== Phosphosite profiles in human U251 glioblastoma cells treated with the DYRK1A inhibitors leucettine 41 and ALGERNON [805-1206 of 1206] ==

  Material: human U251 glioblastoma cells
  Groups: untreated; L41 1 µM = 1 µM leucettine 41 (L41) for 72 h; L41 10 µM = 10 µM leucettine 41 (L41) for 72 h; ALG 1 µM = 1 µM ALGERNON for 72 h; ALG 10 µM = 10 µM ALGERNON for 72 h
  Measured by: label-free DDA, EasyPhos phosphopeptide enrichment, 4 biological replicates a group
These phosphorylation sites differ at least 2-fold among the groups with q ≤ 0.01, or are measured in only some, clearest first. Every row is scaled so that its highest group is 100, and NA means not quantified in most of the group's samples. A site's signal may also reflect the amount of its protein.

gene	site	accession	untreated	L41 1 µM	L41 10 µM	ALG 1 µM	ALG 10 µM
DCP1B	S448	Q8IZD4	100	60	44	80	51
DYNC1LI2	S446	O43237	59	46	57	66	100
NONO	T450	Q15233	45	47	57	53	100
SUGP2	S887	Q8IX01	44	67	100	53	42
MED1	S1207	Q15648	47	49	57	56	100
EGFR	S1166	P00533	79	73	34	86	100
KDM2B	T493	Q8NHM5	81	100	93	77	41
OBI1	S210	Q5W0B1	56	45	63	61	100
GTF2I	S210	P78347	42	38	49	40	100
RETREG2	S347	Q8NC44	40	60	100	34	51
TOMM34	S186	Q15785	80	60	47	83	100
RIN1	S337	Q13671	100	96	66	80	47
CEP170	T1055 and/or T1058 and/or S1059	Q5SW79	99	90	42	100	61
ARHGAP29	S190	Q52LW3	80	40	NA	83	100
PMS2CL	T53	Q68D20	52	36	48	45	100
EHBP1	S408	Q8NDI1	56	58	45	67	100
MAP1A	T616	P78559	90	100	66	93	40
FAM83D	S369	Q9H4H8	51	42	37	46	100
FRMD4A	S800	Q9P2Q2	88	NA	34	83	100
JPT2	T76	Q9H910	38	36	48	48	100
CENPF	S3083	P49454	51	47	66	50	100
SORBS2	S166	O94875	100	79	33	86	99
NDC1	T414	Q9BTX1	49	40	49	61	100
EVI2B	S271	P34910	100	76	49	65	40
CDCA5	S75	Q96FF9	41	41	61	50	100
LPIN1	S254	Q14693	NA	96	100	74	41
METTL2B	T154	Q6P1Q9	71	49	44	67	100
PLEKHA4	S194	Q9H4M7	81	90	100	NA	32
ZRANB2	S181	O95218	72	49	62	64	100
IRF2BP1	S436	Q8IU81	73	93	100	71	49
NUP133	S41	Q8WUM0	50	38	35	50	100
TRIT1	S443	Q9H3H1	61	54	48	86	100
KIF13B	S1410	Q9NQT8	88	100	99	73	47
LAMTOR1	S27	Q6IAA8	51	46	62	65	100
ABLIM1	S655	O14639	83	81	100	68	46
PDHA1	S293	P08559	75	80	100	35	44
PMS2CL	S50	Q68D20	50	36	48	45	100
SLC49A4	S26	Q96SL1	77	100	93	98	43
NES	T315	P48681	73	58	46	72	100
TP53BP1	S103	Q12888	35	100	NA	NA	NA
EPB41L1	S461	Q9H4G0	95	100	88	79	49
PCMTD2	S310	Q9NV79	66	98	100	78	39
LRCH3	S352	Q96II8	65	42	49	57	100
MIA2	S1243	Q96PC5	100	86	57	73	44
MET	Y1234	P08581	100	NA	NA	35	98
PRRC2C	S779	Q9Y520	53	47	57	59	100
MAP1A	S2252 and/or S2256	P78559	83	97	100	75	39
CADM1	T422	Q9BY67	42	80	100	57	44
FIP1L1	S259	Q6UN15	54	40	49	52	100
VAPB	S206	O95292	45	42	55	53	100
TP53BP1	S552	Q12888	77	100	97	79	49
TOP2A	S1504	P11388	42	64	85	63	100
PKMYT1	S469	Q99640	49	34	NA	46	100
AFF4	S814	Q9UHB7	93	96	100	75	47
MKI67	T1557	P46013	49	48	61	40	100
AHNAK	S5400	Q09666	73	100	100	75	40
BCAR1	S139	P56945	51	33	36	48	100
AKAP1	S445	Q92667	67	50	47	67	100
BUB1B	S1043	O60566	55	44	48	38	100
SMARCA4	S695	P51532	58	49	39	53	100
AFAP1	S664	Q8N556	100	99	43	82	43
APBA1	S80	Q02410	77	100	79	82	47
COBLL1	S326	Q53SF7	40	50	39	53	100
GFAP	S13	P14136	48	100	99	54	45
RACGAP1	S628	Q9H0H5	48	57	62	53	100
NCOR2	S149 and/or S152	Q9Y618	100	90	69	85	50
AHNAK	S5745 and/or S5746	Q09666	100	63	52	45	33
DYNC1LI2	S443	O43237	51	52	50	62	100
PMS2CL	S59	Q68D20	61	50	57	68	100
APC	S2533	P25054	35	54	100	51	39
CIC	S1345	Q96RK0	54	59	100	35	NA
SH3PXD2A	S520 and/or S523	H0Y507	90	55	48	100	81
MAP1B	T1067	P46821	55	42	50	62	100
RB1	S795	P06400	50	52	60	58	100
SLC4A2	T183	P04920	39	38	49	50	100
GPN1	S314	Q9HCN4	75	45	50	58	100
MED24	S873	O75448	51	50	63	58	100
MAP1A	S1172	P78559	79	99	100	100	48
TP53BP1	T855	Q12888	56	77	100	55	44
BCL9	S687	O00512	68	79	100	60	46
CNN3	S323	Q15417	100	70	44	81	57
ARHGEF18	S1299	Q6ZSZ5	100	73	NA	80	35
CDC42EP4	S105	Q9H3Q1	62	100	64	85	42
SRSF5	S250	Q13243	100	78	88	78	39
CENPF	S2900	P49454	50	48	67	52	100
NCAPH	S81	Q15003	41	NA	54	42	100
STARD3NL	S39	O95772	50	86	100	81	45
RICTOR	S1385	Q6R327	77	86	100	65	47
STUB1	S23	Q9UNE7	42	50	80	53	100
IRS1	S307	P35568	45	44	NA	55	100
CNOT4	S324	O95628	100	64	NA	65	37
NR2F1	T63	P10589	91	100	78	96	39
ERBIN	S1286	Q96RT1	63	78	100	76	40
FAM83G	S356	A6ND36	79	73	47	89	100
SERBP1	S330	Q8NC51	97	66	34	68	100
FTSJ3	S676	Q8IY81	42	36	41	51	100
TLE1	S286	Q04724	66	75	100	57	49
ITGAV	S1046	P06756	99	70	48	100	96
MYLK	S1776	Q15746	44	68	71	100	48
CDKN1B	S10	P46527	54	74	100	43	NA
NMT2	S66	O60551	100	66	35	92	61
CAD	S1859	P27708	75	58	39	90	100
SELENOS	S140	Q9BQE4	52	49	81	57	100
SNRK	S351	Q9NRH2	86	65	45	79	100
TRIM25	S100	Q14258	98	63	46	100	83
TACC3	S71	Q9Y6A5	43	NA	50	54	100
FMN2	S295	Q9NZ56	75	100	94	79	48
MKI67	T2085	P46013	49	39	52	46	100
NUMA1	S1225	Q14980	76	64	75	39	100
FAM110B	S173	Q8TC76	89	82	65	100	42
TBC1D4	S341	O60343	100	55	37	94	94
RFX5	S185	P48382	47	63	100	43	44
RANBP1	T15	P43487	60	45	48	62	100
NFIX	S265	Q14938	41	39	43	100	43
ARHGEF17	S527	Q96PE2	100	93	46	78	51
RFX7	T1122	Q2KHR2	83	79	37	100	83
MKI67	S2528	P46013	41	37	52	43	100
SRRM2	S2382	Q9UQ35	51	44	68	56	100
DTX3L	S9	Q8TDB6	88	100	77	88	49
FAT3	S4270	Q8TDW7	71	76	43	84	100
RAB8A	S181	P61006	64	37	40	45	100
RFX3	S664	P48380	77	100	88	62	46
CDC42EP4	S174	Q9H3Q1	53	44	59	100	54
TICRR	T1307	Q7Z2Z1	50	50	69	56	100
SMC3	S1065	Q9UQE7	61	92	100	73	47
YY2/YY1	T306	O15391	44	51	57	46	100
MICAL3	S1367	Q7RTP6	42	40	NA	61	100
PSMA5	S16	P28066	58	52	47	64	100
MID2	S116	Q9UJV3	61	92	100	66	36
RBMX2	S186	Q9Y388	NA	36	84	84	100
BAD	S99	Q92934	74	83	100	56	48
GLCCI1	S258	Q86VQ1	92	67	NA	100	41
RNF113A	S6	O15541	58	40	49	54	100
GATAD2A	S340	Q86YP4	44	37	42	NA	100
ERRFI1	S136	Q9UJM3	NA	NA	NA	41	100
BCL9	T155	O00512	59	78	100	64	46
MKI67	S2223	P46013	53	59	65	46	100
ECT2	T359	Q9H8V3	57	48	64	52	100
CDK12	S338	Q9NYV4	77	49	46	69	100
NES	S680	P48681	71	65	40	86	100
SPTBN1	T2320	Q01082	75	90	100	59	45
EZH2	S363	Q15910	99	62	50	100	46
PIN1	S154	Q13526	NA	58	100	NA	40
MAP4	S580	P27816	47	58	36	53	100
CEP55	S436	Q53EZ4	46	38	57	67	100
RAB11FIP2	S388	Q7L804	46	53	54	100	56
SHROOM3	S1221	Q8TF72	84	100	94	67	46
IRS1	S270	P35568	57	48	45	51	100
RANBP2/RGPD4/RGPD5	S2462	P49792	71	54	43	68	100
TP53BP1	S525	Q12888	86	100	90	65	43
PPP1R10	S545	Q96QC0	92	85	100	72	47
TSC22D2	S598	O75157	94	43	47	54	100
PPP1R18	S368	Q6NYC8	50	62	62	65	100
ATRIP	S239	Q8WXE1	56	44	57	70	100
GTSE1	S480	Q9NYZ3	56	46	50	49	100
SIK3	S866	Q9Y2K2	75	73	40	100	58
MAP2	T1780	P11137	55	69	100	72	42
DLGAP5	S725	Q15398	45	54	54	53	100
FOXO1	S287	Q12778	69	100	94	70	50
ZEB1	S679	P37275	54	49	47	54	100
SSBP2	T333	P81877	83	71	100	39	36
CDKN1A	S130	P38936	49	83	100	53	49
RILPL1	S346	Q5EBL4	54	46	48	63	100
MYBBP1A	S1267	Q9BQG0	74	58	49	80	100
CFL2	S3	Q9Y281	63	44	40	48	100
PDS5B	S1182	Q9NTI5	46	97	100	68	54
MKI67	T1261	P46013	48	44	54	59	100
SENP3	T176	Q9H4L4	61	46	46	58	100
BCAR3	S395	O75815	69	63	43	100	100
SPAG9	S594	O60271	52	54	40	58	100
NPM1	S227	P06748	100	54	39	70	41
EIF3G	T38	O75821	100	64	41	73	53
THADA	S560	Q6YHU6	51	43	40	62	100
NUP107	S58 and/or T64	P57740	57	44	57	56	100
ERBIN	S857	Q96RT1	62	50	57	83	100
ABL2	S817	P42684	66	64	39	100	90
STXBP5	S723	Q5T5C0	38	64	100	NA	NA
JUND	S255	P17535	77	100	92	65	37
ZNF462	S688	Q96JM2	55	46	56	49	100
NIFK	S247	Q9BYG3	68	47	45	55	100
ELOVL5	S285	Q9NYP7	41	NA	NA	60	100
PDIA6	S428	Q15084	100	46	39	51	52
NOP14	S96	P78316	49	46	42	60	100
TAOK1	T576	Q7L7X3	63	43	65	57	100
CHAMP1	S476	Q96JM3	100	83	85	68	48
ADD2	S604	P35612	60	39	66	58	100
RTF1	S697	Q92541	45	50	53	44	100
PROX1	S199	Q92786	42	52	100	49	41
NHERF2	S280	Q15599	66	68	49	78	100
RAPGEF2	S1022	Q9Y4G8	88	99	100	88	48
TRIP11	S486	Q15643	65	NA	45	74	100
CAV1	S37	Q03135	73	73	47	81	100
SPAG9	S265	O60271	57	49	49	73	100
FTO	S260	Q9C0B1	39	83	100	57	52
PHLDB2	S157	Q86SQ0	100	56	45	48	50
LIN54	T280	Q6MZP7	50	55	75	65	100
STARD3NL	S18 and/or S21	O95772	55	74	100	67	47
KIF7	S895	Q2M1P5	71	100	NA	49	83
HECTD1	S1487	Q9ULT8	55	85	100	49	40
SUV39H1	S391	O43463	47	41	64	64	100
RASAL2	S864	Q9UJF2	86	73	47	100	72
C1orf198	S175	Q9H425	41	69	100	NA	NA
GRB10	S158	Q13322	81	63	38	100	86
SPECC1L	S832	Q69YQ0	69	52	54	44	100
PCMTD2	S306	Q9NV79	66	98	100	78	39
BCAR3	S370	O75815	68	57	41	92	100
ZDHHC5	S398	Q9C0B5	63	99	100	48	61
CDK13	S525	Q14004	73	96	100	71	47
PKP4	S776	Q99569	100	79	52	90	45
CTDSPL2	T86	Q05D32	55	46	54	62	100
SPRY4	S125	Q9C004	55	53	40	62	100
CGNL1	S283	Q0VF96	74	69	40	93	100
ANKMY1	T107 and/or S111 and/or S114	Q9P2S6	67	83	100	49	NA
RAB11FIP5	S523	Q9BXF6	57	45	72	62	100
NUP50	S221	Q9UKX7	49	44	45	65	100
DCP1A	S525	Q9NPI6	100	80	42	72	48
RB1	T356	P06400	51	41	57	56	100
HJURP	S448	Q8NCD3	47	40	48	48	100
ZDHHC5	S684	Q9C0B5	66	46	56	73	100
SFMBT1	S767 and/or S775	Q9UHJ3	100	100	98	85	47
SLAIN2	S462 and/or S467	Q9P270	52	45	50	57	100
JMJD1C	S470	A0A1W2PNZ9	88	56	49	74	100
PLEC	S4613	Q15149	84	100	55	49	40
RPP30	S251	P78346	61	49	51	100	80
HDGFL2	S633	Q7Z4V5	90	53	46	84	100
CAMSAP1	S1052	Q5T5Y3	48	50	45	56	100
SORBS2	S299	O94875	71	50	43	77	100
FXR2	S533	P51116	96	61	41	68	100
RB1	S788	P06400	71	48	40	67	100
ZC3H14	S515	Q6PJT7	95	91	100	86	48
NUP35	T280	Q8NFH5	54	43	48	60	100
ITPR1	S1764	Q14643	62	80	85	48	100
MAGI3	S953	Q5TCQ9	61	75	100	52	47
NCL	T121	P19338	58	41	NA	51	100
SRSF10	S160	O75494	92	100	73	79	50
MAP1A	S1069	P78559	75	100	100	60	43
RANBP1	T13	P43487	61	45	48	63	100
TNS3	S1293	Q68CZ2	67	56	46	74	100
YAP1	T119	P46937	100	85	48	97	88
CHD3	S713	Q12873	99	100	96	71	40
VPS37A	S18	Q8NEZ2	61	39	45	42	100
HDGFL2	S634	Q7Z4V5	83	53	46	84	100
BCL9	T315	O00512	61	97	100	74	43
LPIN1	S252	Q14693	46	94	100	82	49
EHBP1	S1058	Q8NDI1	71	49	63	100	83
ARNT	S77	P27540	100	71	41	95	89
RB1	S855	P06400	43	59	75	55	100
EPB41L3	T56	Q9Y2J2	54	45	65	55	100
FAM50A	S165	Q14320	45	51	61	55	100
LMNB2	S426	Q03252	61	64	44	55	100
SLC17A5	S16	Q9NRA2	49	82	100	66	46
MKI67	S1291	P46013	52	45	64	52	100
MARF1	S760	Q9Y4F3	100	95	57	95	47
PLEC	S1435	Q15149	63	54	50	65	100
PPP1R12A	T406	O14974	42	61	49	82	100
ACTN4/ACTN1/ACTN3	S159	O43707	84	100	50	88	45
CLK3	S9	P49761	44	49	79	65	100
SRSF10	S158	O75494	92	100	75	79	50
OSBPL10	S64	Q9BXB5	79	50	62	69	100
MAPKBP1	S1198	O60336	61	87	100	59	40
NCAPH	S15	Q15003	46	46	62	48	100
NRBP1	T431	Q9UHY1	100	80	43	87	69
TJAP1	T318 and/or S320	Q5JTD0	69	54	47	77	100
RASAL2	S641	Q9UJF2	76	100	89	80	44
ULK1	S477 and/or S479	O75385	98	91	46	100	57
GLCE	S73	O94923	100	49	NA	83	55
MKI67	S2505	P46013	46	41	60	49	100
TAF7	S201	Q15545	60	100	99	63	43
ITGB4	S1474	P16144	43	74	100	58	41
IRS2	S388	Q9Y4H2	46	51	67	65	100
PALLD	S893	Q8WX93	77	72	45	100	92
DNMT1	S152	P26358	48	47	57	49	100
ACACA	S29	Q13085	85	95	47	100	89
KIF4A	T1181	O95239	49	54	62	45	100
PTPN14	S314	Q15678	91	67	48	74	100
ACIN1	T254	Q9UKV3	46	46	52	50	100
ANLN	S927	Q9NQW6	54	53	58	47	100
NPM1	S10	P06748	70	48	48	52	100
DPF2	T176	Q92785	44	49	62	52	100
MKI67	S1740	P46013	52	56	58	50	100
IRS2	S391	Q9Y4H2	47	51	69	67	100
HECTD1	S1517	Q9ULT8	43	66	100	46	64
MAP2K2	S23	P36507	48	73	100	50	80
FTSJ3	S688	Q8IY81	48	47	50	65	100
MCM4	S26	P33991	48	44	51	53	100
DNAJC6	S566	O75061	71	68	45	100	65
NUP153	S522	P49790	53	49	49	67	100
SASH1	S510	O94885	50	72	100	63	NA
PRC1	S554	O43663	46	45	86	NA	100
LMNA	S458	P02545	66	97	100	63	46
FANCD2	S1412	Q9BXW9	43	71	100	53	96
SLC20A1	S463	Q8WUM9	88	48	42	97	100
PHLDA2	S144	Q53GA4	100	87	42	95	84
NUP107	T55	P57740	56	43	56	55	100
DENND4C	S1337	Q5VZ89	74	93	100	62	43
NELFA	T277	Q9H3P2	43	53	74	100	63
CDK12	S332	Q9NYV4	74	58	48	69	100
MACF1	S171	A0A0A6YYJ5	87	64	87	43	100
DLGAP5	S662	Q15398	52	45	65	61	100
REPIN1	S426	Q9BWE0	42	NA	NA	82	100
KIF1B	S1057	O60333	72	100	89	61	49
CHTF18	S64	Q8WVB6	42	45	65	50	100
USP6NL	S546	Q92738	69	100	66	80	48
MAP7	S183	Q14244	58	62	100	60	44
ZNF830	S351	Q96NB3	93	93	100	68	49
HMGA2	S44	P52926	73	55	50	61	100
MTMR10	S607	Q9NXD2	70	100	74	88	43
TRMT44	S78	Q8IYL2	100	62	43	84	87
MKI67	S264	P46013	47	49	60	42	100
AHCTF1	T1808	Q8WYP5	63	48	56	60	100
SNX15	S227	Q9NRS6	58	79	100	59	46
EFHD2	S11	Q96C19	75	46	49	75	100
ARHGEF17	S507	Q96PE2	100	93	46	78	53
NUP214	S1081	P35658	57	46	55	61	100
NASP	S451	P49321	100	90	73	67	46
ARHGAP31	S1251	Q2M1Z3	60	53	48	57	100
PXN	S137	P49023	68	63	46	71	100
MAP1B	S1421	P46821	100	63	47	69	50
LSM14B	S154	Q9BX40	52	47	55	57	100
MAP1B	S1852	P46821	48	70	75	100	84
MDC1	S793	Q14676	71	99	100	73	49
YAP1	S276	P46937	59	45	47	76	100
GPATCH4	S130	A0A0A0MRK1	89	61	47	85	100
LUC7L2	T17	Q9Y383	62	85	100	67	43
NHERF1	T293	O14745	81	100	86	80	45
ARFGEF2	S1525 and/or S1528	Q9Y6D5	73	100	75	64	46
INCENP	T213	Q9NQS7	53	47	52	60	100
ZFP36L2	S438 and/or S448	P47974	45	60	68	50	100
AFF4	S703	Q9UHB7	92	100	97	66	48
RACGAP1	T588 and/or S591	Q9H0H5	59	45	54	NA	100
MARCKS	S211	P29966	93	77	44	95	100
LPIN1	S162	Q14693	53	78	73	100	47
WDR43	S77	Q15061	100	64	49	79	90
KDM2B	S497	Q8NHM5	81	100	93	77	44
PAK1IP1	S320	Q9NWT1	53	NA	47	59	100
ULK1	T660	O75385	96	100	60	73	46
SRSF10	S249 and/or S251	O75494	76	100	62	65	43
HNRNPA1	S4	P09651	93	100	67	65	49
POU3F2	Y426	P20265	47	70	100	NA	100
TJP1	T354	Q07157	64	62	83	45	100
ESF1	S694	Q9H501	59	45	51	63	100
RRAGC	S2	Q9HB90	100	75	49	83	98
GPN1	T340	Q9HCN4	87	84	48	78	100
KNSTRN	S171	Q9Y448	54	44	51	70	100
AFF4	S706	Q9UHB7	100	97	100	67	49
MYLK	S1779	Q15746	53	93	90	100	48
HUWE1	S3127	Q7Z6Z7	56	51	51	49	100
HNRNPD	S87	Q14103	82	91	100	63	46
MYO18A	S72	Q92614	50	66	100	59	54
TANC2	S1530 and/or S1534	Q9HCD6	100	69	48	85	77
KIF2A	S140	O00139	45	54	73	62	100
PHLDB2	S73	Q86SQ0	100	49	NA	48	45
SLC20A1	S417	Q8WUM9	96	52	44	85	100
NUMA1	S1800	Q14980	61	50	60	44	100
SLC16A2	S532	P36021	49	46	NA	61	100
IRF2BPL	S657	Q9H1B7	47	83	82	85	100
THRAP3	S315	Q9Y2W1	100	70	57	76	48
CLSPN	S83	Q9HAW4	50	49	58	56	100
ABLIM1	S352	O14639	93	95	100	70	48
SLAIN2	S456	Q9P270	61	58	65	48	100
PLEKHG1	S998	Q9ULL1	75	86	47	100	70
SSH3	S9	Q8TE77	71	100	72	68	50
ZNF106	S641	Q9H2Y7	59	50	48	71	100
EIF4G1	S1077	Q04637	100	83	45	68	93
ARHGEF11	T1462	O15085	86	86	49	100	75
PVR	S407	P15151	84	59	45	75	100
EXOSC10	T846	Q01780	50	47	50	69	100
LIMCH1	S718	Q9UPQ0	86	92	100	72	47
CIC	S1082	Q96RK0	54	89	92	100	50
NUP35	T265	Q8NFH5	58	48	55	46	100
DNMT1	S154	P26358	53	49	59	54	100
NUP35	S73	Q8NFH5	57	48	56	59	100
POLR2C	S124	P19387	52	47	67	61	100
MDC1	T1343	Q14676	47	NA	54	63	100
RPS6KA3	T365	P51812	47	49	50	100	53
GTSE1	S734	Q9NYZ3	56	46	49	53	100
RNF123	S675	Q5XPI4	68	100	83	69	46
CYBRD1	S253	Q53TN4	77	100	85	60	49
GTF2I	T703	P78347	47	65	76	53	100
IRS2	T527	Q9Y4H2	53	59	49	68	100
BCAS3	S488	Q9H6U6	99	100	63	93	46
TACR1	S347	P25103	47	92	100	77	62
E2F4	T14	Q16254	55	47	58	65	100
MCC	S828	P23508	100	98	100	98	49
CLSPN	S1156	Q9HAW4	48	71	71	66	100
MARK3	S400	P27448	71	49	49	55	100
KAT5	S202	Q92993	87	80	100	94	47
STMN1	S38	P16949	50	57	73	53	100
MAP1A	S2182	P78559	78	100	99	80	47
SPECC1	S810	Q5M775	100	88	48	98	66
TBC1D10B	S22	Q4KMP7	73	100	90	72	50
KIF18B	S822	Q86Y91	NA	47	83	52	100
CGGBP1	S164	Q9UFW8	48	66	100	58	68
CRYBG1	S1133	Q9Y4K1	56	50	57	85	100
RAB32	S71	Q13637	58	100	94	75	48
DIP2B	S100	Q9P265	56	79	100	48	48
ITGB4	S1069	P16144	63	72	100	48	51
AKAP11	T1100	Q9UKA4	100	81	50	86	82
ASXL2	S562	Q76L83	49	51	63	63	100
APC	S780	P25054	48	68	100	62	58
ARHGAP12	S201	Q8IWW6	100	76	49	87	67
ATAD2	S327	Q6PL18	49	62	100	59	74